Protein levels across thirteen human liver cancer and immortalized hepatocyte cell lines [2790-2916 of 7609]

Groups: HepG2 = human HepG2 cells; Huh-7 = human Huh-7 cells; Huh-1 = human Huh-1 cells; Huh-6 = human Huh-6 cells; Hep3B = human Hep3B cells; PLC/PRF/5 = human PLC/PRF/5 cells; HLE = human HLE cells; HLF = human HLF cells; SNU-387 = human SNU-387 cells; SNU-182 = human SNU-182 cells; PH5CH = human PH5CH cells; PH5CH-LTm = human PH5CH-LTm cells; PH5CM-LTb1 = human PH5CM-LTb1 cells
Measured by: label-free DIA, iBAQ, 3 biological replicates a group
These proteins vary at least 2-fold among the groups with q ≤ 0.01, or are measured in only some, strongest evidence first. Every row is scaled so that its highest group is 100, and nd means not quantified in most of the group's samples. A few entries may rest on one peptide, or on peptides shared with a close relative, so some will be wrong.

| gene | HepG2 | Huh-7 | Huh-1 | Huh-6 | Hep3B | PLC/PRF/5 | HLE | HLF | SNU-387 | SNU-182 | PH5CH | PH5CH-LTm | PH5CM-LTb1 |
| --- | --- | --- | --- | --- | --- | --- | --- | --- | --- | --- | --- | --- | --- |
| SLC6A11 | 100 | 27 | nd | 9 | 10 | nd | nd | nd | nd | 2 | nd | nd | nd |
| GGT7 | 36 | 63 | 45 | 86 | 44 | 21 | 49 | 53 | 100 | 16 | 45 | 52 | 25 |
| ACSS2 | 60 | 95 | 48 | 72 | 35 | 74 | 17 | 35 | 100 | 54 | 25 | 19 | 19 |
| PANX1 | 41 | 34 | 51 | 78 | 15 | 87 | 64 | 100 | 26 | 23 | 18 | nd | 2 |
| PARD3 | 35 | 40 | 61 | 45 | 51 | 28 | 100 | 97 | 36 | 37 | 76 | 65 | 75 |
| PLA2G15 | 100 | 58 | 14 | 57 | 38 | 67 | 27 | 39 | 28 | 55 | 67 | 76 | 74 |
| NOTUM | 100 | nd | nd | nd | nd | nd | nd | nd | nd | 3 | nd | nd | nd |
| PCCA | 100 | 39 | 18 | 16 | 37 | 65 | 5 | 7 | 27 | 17 | 53 | 37 | 14 |
| PIAS4 | 5 | 9 | 86 | 2 | 88 | 100 | 30 | 54 | 4 | 2 | 13 | 11 | 13 |
| MAGEA9 | nd | nd | 6 | nd | nd | nd | nd | nd | nd | 100 | nd | nd | nd |
| CD63 | 13 | 90 | 59 | 71 | 33 | 67 | 55 | 68 | 96 | 44 | 75 | 88 | 100 |
| FIS1 | 29 | 35 | 50 | 28 | 21 | 37 | 35 | 24 | 100 | 99 | 32 | 33 | 19 |
| TBL2 | 87 | 43 | 57 | 47 | 39 | 100 | 33 | 24 | 77 | 96 | 31 | 25 | 22 |
| HSD17B7 | 41 | 38 | 20 | 39 | 37 | 100 | 11 | 19 | 21 | 37 | 33 | 25 | 20 |
| QSOX2 | 100 | 50 | 49 | 72 | 28 | 42 | 22 | 27 | 38 | 46 | 54 | 32 | 35 |
| ACADM | 76 | 25 | 43 | 83 | 31 | 100 | 26 | 39 | 50 | 24 | 24 | 37 | 40 |
| CNTNAP1 | 90 | 71 | 5 | 33 | 45 | 33 | 83 | 77 | 26 | 44 | 93 | 92 | 100 |
| MAGEA1 | nd | nd | 100 | nd | nd | nd | 5 | nd | nd | 74 | nd | nd | nd |
| SEC31A | 100 | 85 | 52 | 68 | 45 | 75 | 33 | 36 | 90 | 70 | 36 | 41 | 39 |
| PPP1R13B | 48 | 23 | 17 | 17 | 61 | 59 | 34 | 17 | nd | 100 | 65 | 39 | 73 |
| MIA3 | 40 | 100 | 67 | 37 | 48 | 47 | 22 | 24 | 53 | 47 | 45 | 60 | 53 |
| KNTC1 | 46 | 48 | 11 | 62 | 70 | 78 | 80 | 100 | 67 | 53 | 65 | 60 | 57 |
| RBPJ | 29 | 100 | 23 | 29 | 55 | 15 | 36 | 48 | 47 | 41 | 74 | 75 | 78 |
| RRS1 | 64 | 56 | 52 | 41 | 29 | 100 | 87 | 66 | 21 | 21 | 39 | 49 | 57 |
| PKD2 | nd | 36 | 12 | 22 | nd | 47 | 78 | 100 | 70 | 61 | 57 | 50 | 39 |
| GSTM2 | 24 | 78 | 69 | 15 | 28 | 55 | 24 | 12 | 75 | 100 | 13 | 15 | 16 |
| DDX11 | nd | 20 | 89 | 75 | nd | 12 | 83 | 29 | 26 | nd | 96 | 100 | 96 |
| PDSS1 | 44 | nd | 22 | 43 | 27 | 31 | 59 | 12 | 50 | 4 | 42 | 100 | 84 |
| CAMK1 | 60 | 66 | 80 | 60 | 39 | 27 | nd | nd | 100 | 16 | 29 | 7 | nd |
| AMDHD2 | 76 | 87 | 95 | 49 | 88 | 73 | 94 | 100 | 20 | 7 | 30 | 29 | 34 |
| RGL2 | 39 | 12 | 4 | 5 | 71 | 19 | 100 | 94 | 82 | 89 | 76 | 53 | 34 |
| FAT1 | 100 | 30 | 43 | 87 | 47 | 36 | 71 | 79 | 18 | 30 | 62 | 49 | 48 |
| ZBED1 | 98 | 69 | 17 | 100 | 23 | 89 | 16 | 41 | 26 | 18 | 7 | nd | nd |
| DNTTIP1 | 43 | 62 | 27 | 32 | 34 | 12 | 74 | 70 | 61 | 28 | 92 | 100 | 90 |
| B3GNT2 | 49 | 46 | 23 | 100 | 43 | 60 | 6 | 12 | nd | 24 | 12 | 24 | 32 |
| NDUFV3 | 100 | 45 | 5 | 48 | 7 | 55 | 16 | 30 | nd | 9 | 6 | nd | nd |
| FXR2 | 31 | 74 | 65 | 59 | 47 | 32 | 70 | 77 | 58 | 66 | 100 | 95 | 93 |
| BICD2 | 23 | 46 | 23 | 39 | 39 | 17 | 54 | 42 | 100 | 54 | 65 | 76 | 77 |
| BTN2A1 | 100 | 74 | 22 | 23 | 28 | 86 | 62 | 65 | 53 | 95 | 67 | 36 | 26 |
| OIP5 | 8 | 60 | 23 | 94 | 52 | 61 | 76 | 100 | 7 | 13 | 68 | 36 | 30 |
| PRDX6 | 59 | 45 | 100 | 44 | 73 | 56 | 19 | 28 | 62 | 35 | 30 | 38 | 38 |
| SLC12A9 | 40 | 31 | 25 | 28 | 29 | 33 | 29 | 29 | 100 | 49 | 41 | 35 | 14 |
| SMARCA2 | 93 | 70 | 65 | 76 | 77 | 26 | 38 | 31 | 91 | 100 | 78 | 56 | 53 |
| OSBPL1A | nd | 9 | 35 | 11 | 100 | 48 | 74 | 84 | nd | 52 | 43 | 42 | 2 |
| EEFSEC | 100 | 82 | 44 | 58 | 68 | 36 | 21 | 20 | 63 | 59 | 49 | 37 | 34 |
| CTBP2 | 35 | 30 | 19 | 78 | 47 | 74 | 76 | 100 | 63 | 58 | 84 | 72 | 71 |
| PLPP6 | 100 | 37 | 13 | 24 | 50 | 16 | 14 | 22 | 19 | 48 | 11 | 10 | 18 |
| PCMT1 | 36 | 64 | 43 | 27 | 66 | 43 | 28 | 33 | 100 | 82 | 40 | 33 | 29 |
| ROCK2 | 100 | 28 | 39 | 31 | 34 | 47 | 51 | 51 | 60 | 54 | 40 | 41 | 39 |
| PHACTR4 | 66 | 99 | 100 | 37 | 62 | 50 | 55 | 60 | 51 | 22 | 28 | 15 | 23 |
| MDN1 | 94 | 100 | 98 | 91 | 96 | 54 | 85 | 79 | 38 | 24 | 51 | 42 | 40 |
| CEMIP | 100 | nd | nd | 45 | nd | 10 | 5 | nd | 42 | nd | 10 | 39 | 3 |
| RDH11 | 39 | 56 | 52 | 26 | 49 | 100 | 42 | 44 | 30 | 50 | 43 | 40 | 44 |
| FOXP1 | 100 | 80 | 44 | 63 | 72 | 35 | 13 | 21 | 59 | 91 | 36 | 31 | 21 |
| TSPAN14 | 91 | 81 | 35 | 100 | 29 | 8 | 31 | 15 | 1 | 57 | 77 | 93 | 79 |
| TUFM | 100 | 39 | 46 | 26 | 67 | 39 | 53 | 42 | 34 | 30 | 48 | 61 | 66 |
| TP53BP1 | 25 | 28 | 29 | 23 | 21 | 32 | 59 | 40 | 44 | 54 | 80 | 100 | 84 |
| UBE2V2 | 11 | 56 | 27 | 13 | 36 | 30 | 26 | 13 | 32 | 31 | 50 | 94 | 100 |
| PDK1 | 100 | 41 | 31 | 90 | 18 | 97 | 19 | 22 | 64 | 75 | 20 | 33 | 34 |
| HOOK2 | 32 | 28 | 16 | 100 | 52 | 26 | 11 | 10 | 22 | 22 | 29 | 29 | 38 |
| DKK1 | 18 | 22 | nd | 3 | 100 | nd | 8 | nd | nd | 30 | 14 | 10 | nd |
| SMC6 | 100 | 23 | 17 | 41 | 50 | 22 | 68 | 68 | 35 | 30 | 75 | 99 | 93 |
| PPFIBP1 | 23 | 34 | 18 | 30 | 40 | 32 | 32 | 28 | 100 | 59 | 34 | 31 | 27 |
| YWHAG | 36 | 36 | 44 | 25 | 60 | 47 | 27 | 30 | 100 | 98 | 61 | 65 | 55 |
| RPP25 | nd | 11 | 78 | 9 | nd | 100 | nd | nd | 6 | 5 | 15 | 15 | 10 |
| RO60 | 51 | 34 | 27 | 19 | 53 | 49 | 29 | 41 | 40 | 100 | 47 | 48 | 47 |
| VGLL4 | 63 | 23 | 91 | 100 | 77 | 40 | 48 | 25 | 25 | 54 | 10 | 6 | 7 |
| IL6ST | 70 | 100 | 69 | 63 | 34 | 30 | 88 | 87 | 54 | 10 | 80 | 65 | 84 |
| CCDC59 | 91 | 50 | 85 | 100 | 53 | 75 | 79 | 64 | 17 | 76 | 57 | 63 | 71 |
| EPHB4 | 57 | 100 | 68 | 25 | 51 | 28 | 10 | 6 | 35 | 44 | 30 | 30 | 22 |
| COQ5 | 100 | 9 | 44 | 59 | 18 | 52 | 37 | 36 | 11 | 40 | 6 | 7 | 6 |
| H3C15 | 51 | 50 | 46 | 40 | 46 | 32 | 43 | 42 | 86 | 29 | 64 | 100 | 94 |
| SCARB2 | 20 | 80 | 35 | 34 | 43 | 63 | 45 | 41 | 100 | 43 | 50 | 71 | 52 |
| CENPN | 9 | 20 | 32 | 6 | 32 | 6 | 41 | 45 | 26 | 7 | 100 | 25 | 89 |
| TRMT61B | 85 | 13 | 50 | 100 | 11 | 47 | 57 | 54 | 14 | 92 | 53 | 54 | 53 |
| YLPM1 | 66 | 69 | 45 | 51 | 66 | 22 | 54 | 47 | 56 | 74 | 81 | 100 | 94 |
| PEX19 | 6 | 29 | 13 | 10 | 58 | 5 | 37 | 10 | 100 | 38 | 76 | 79 | 73 |
| RWDD4 | 36 | 34 | 46 | 32 | 36 | 26 | 100 | 97 | 21 | 24 | 54 | 52 | 51 |
| CASP10 | 59 | 13 | 6 | 100 | 55 | 53 | nd | 14 | 3 | 8 | 5 | nd | 5 |
| TLE1 | 50 | 100 | 48 | 70 | 85 | 20 | 39 | 45 | 50 | 68 | 69 | 81 | 72 |
| TASP1 | 92 | 10 | 6 | 100 | 43 | 16 | 20 | 15 | nd | 9 | 13 | 15 | nd |
| ACTN3 | 27 | 1 | 92 | 29 | nd | 62 | 100 | nd | nd | 68 | nd | 34 | <1 |
| PNPLA8 | 17 | 15 | 8 | 7 | 27 | 43 | nd | 2 | 100 | 36 | 46 | 23 | 9 |
| SMARCD3 | 39 | 96 | 35 | 74 | 49 | 38 | 33 | 44 | 18 | 100 | 44 | 31 | 29 |
| ATF2 | 81 | 100 | 42 | 34 | 94 | 15 | 45 | 57 | 49 | 17 | 52 | 31 | 20 |
| FAM3A | 29 | 24 | 77 | 15 | 35 | 83 | 53 | 52 | 100 | 28 | 53 | 37 | 30 |
| PLCG1 | 78 | 55 | 35 | 44 | 51 | 25 | 53 | 65 | 39 | 100 | 63 | 52 | 45 |
| BNC2 | 6 | 100 | nd | 11 | 35 | 23 | 23 | 20 | nd | 4 | nd | 11 | 22 |
| MCM3 | 42 | 74 | 73 | 67 | 100 | 38 | 96 | 87 | 34 | 36 | 84 | 99 | 98 |
| SIVA1 | 20 | nd | nd | 32 | 4 | nd | 21 | 38 | 54 | nd | 76 | 85 | 100 |
| TOLLIP | 36 | 44 | 43 | 46 | 100 | 39 | 36 | 36 | 55 | 27 | 22 | 24 | 27 |
| UBE2H | 22 | 41 | 27 | 34 | 36 | 51 | 31 | 23 | 100 | 53 | 62 | 67 | 69 |
| UTP6 | 100 | 44 | 73 | 73 | 49 | 71 | 86 | 83 | 20 | 51 | 48 | 45 | 63 |
| PEX5 | 47 | 78 | 11 | 43 | 100 | 50 | 69 | 50 | 33 | 53 | 75 | 57 | 64 |
| PEX13 | 50 | 100 | 87 | 44 | 68 | 75 | 21 | 24 | 13 | 32 | 12 | 15 | 19 |
| GMPPB | 44 | 79 | 100 | 69 | 57 | 91 | 85 | 83 | 43 | 50 | 43 | 31 | 31 |
| CUSTOS | 60 | 49 | 94 | 100 | 76 | 74 | 68 | 71 | 24 | 51 | 75 | 70 | 69 |
| AK6 | 19 | 43 | 45 | 51 | 32 | 36 | 100 | 69 | 35 | 20 | 32 | 42 | 44 |
| PSMG4 | 45 | 23 | 63 | 29 | 61 | 90 | 89 | 100 | 64 | 59 | 65 | 54 | 48 |
| CDK18 | 7 | 16 | nd | 21 | 1 | nd | nd | nd | nd | 100 | 6 | 8 | 13 |
| NDUFAF6 | 81 | 67 | 100 | 84 | 64 | nd | 33 | 13 | nd | 61 | 34 | 11 | nd |
| ZKSCAN1 | 67 | 100 | 52 | nd | 71 | 36 | 8 | 10 | 6 | 57 | 36 | 23 | 10 |
| COMTD1 | 90 | 13 | 100 | 94 | 51 | 48 | 32 | 53 | 8 | 19 | 17 | 50 | nd |
| SPATS2 | 35 | 58 | 68 | 52 | 56 | 57 | 100 | 88 | 21 | 49 | 73 | 88 | 82 |
| HINT2 | 28 | 88 | 34 | 31 | 51 | 74 | 24 | 14 | 100 | 50 | 33 | 45 | 52 |
| METTL3 | 83 | 100 | 80 | 58 | 54 | 70 | 50 | 58 | 14 | 65 | 38 | 25 | 33 |
| COG7 | 52 | 22 | 40 | 10 | 15 | 100 | 17 | 20 | 48 | 27 | 23 | 20 | 16 |
| PTS | 14 | 86 | 53 | 66 | 26 | 88 | 20 | 21 | 52 | 100 | 11 | nd | nd |
| C8orf33 | 36 | 58 | 100 | 67 | 76 | 61 | 73 | 60 | 15 | 92 | 99 | 97 | 90 |
| RRAD | 26 | 9 | nd | 27 | 6 | 14 | 10 | 7 | 94 | 24 | 87 | 100 | 47 |
| CDC25C | 14 | 62 | 33 | 51 | 56 | 24 | 64 | 62 | 25 | 49 | 66 | 75 | 100 |
| GART | 45 | 30 | 37 | 58 | 85 | 100 | 51 | 70 | 26 | 35 | 47 | 37 | 51 |
| COG2 | 100 | 68 | 50 | 50 | 25 | 92 | 29 | 24 | 80 | 69 | 36 | 38 | 40 |
| SLC23A2 | 100 | 4 | nd | 54 | 13 | 3 | 4 | 4 | 10 | 27 | 10 | 4 | 10 |
| ZFYVE19 | 30 | 15 | 58 | 18 | 44 | 38 | 42 | 50 | 92 | 28 | 68 | 90 | 100 |
| STAU2 | 41 | 70 | 37 | 59 | 64 | 38 | 46 | 46 | 27 | 39 | 84 | 98 | 100 |
| LGMN | 73 | 75 | 17 | 50 | 27 | 100 | 14 | 21 | 35 | 88 | 43 | 43 | 54 |
| TRMT2A | 9 | 17 | 27 | 18 | 27 | 14 | 10 | 15 | 4 | 100 | 8 | 8 | 7 |
| SLC39A4 | 100 | nd | nd | 91 | 3 | nd | nd | nd | nd | nd | nd | nd | nd |
| PRKACA | 28 | 46 | 26 | 23 | 58 | 34 | 18 | 27 | 100 | 40 | 36 | 44 | 48 |
| DRG2 | 62 | 61 | 81 | 51 | 27 | 49 | 73 | 77 | 100 | 53 | 49 | 58 | 56 |
| CBFB | 33 | 40 | 30 | 34 | 33 | 19 | 30 | 50 | 60 | 42 | 76 | 90 | 100 |
| NOP2 | 72 | 57 | 98 | 81 | 55 | 91 | 100 | 81 | 31 | 27 | 60 | 75 | 94 |
| WDR48 | 70 | 100 | 100 | 76 | 60 | 55 | 78 | 40 | 12 | 54 | 37 | 34 | 43 |
| RTN4 | 29 | 43 | 26 | 41 | 57 | 35 | 88 | 77 | 100 | 48 | 41 | 53 | 51 |
| FBXL20 | 60 | 9 | nd | 24 | 17 | nd | 35 | 16 | 78 | 100 | 26 | 35 | 43 |
| BAG3 | 21 | 62 | 60 | 53 | 39 | 22 | 96 | 100 | 100 | 51 | 96 | 53 | 38 |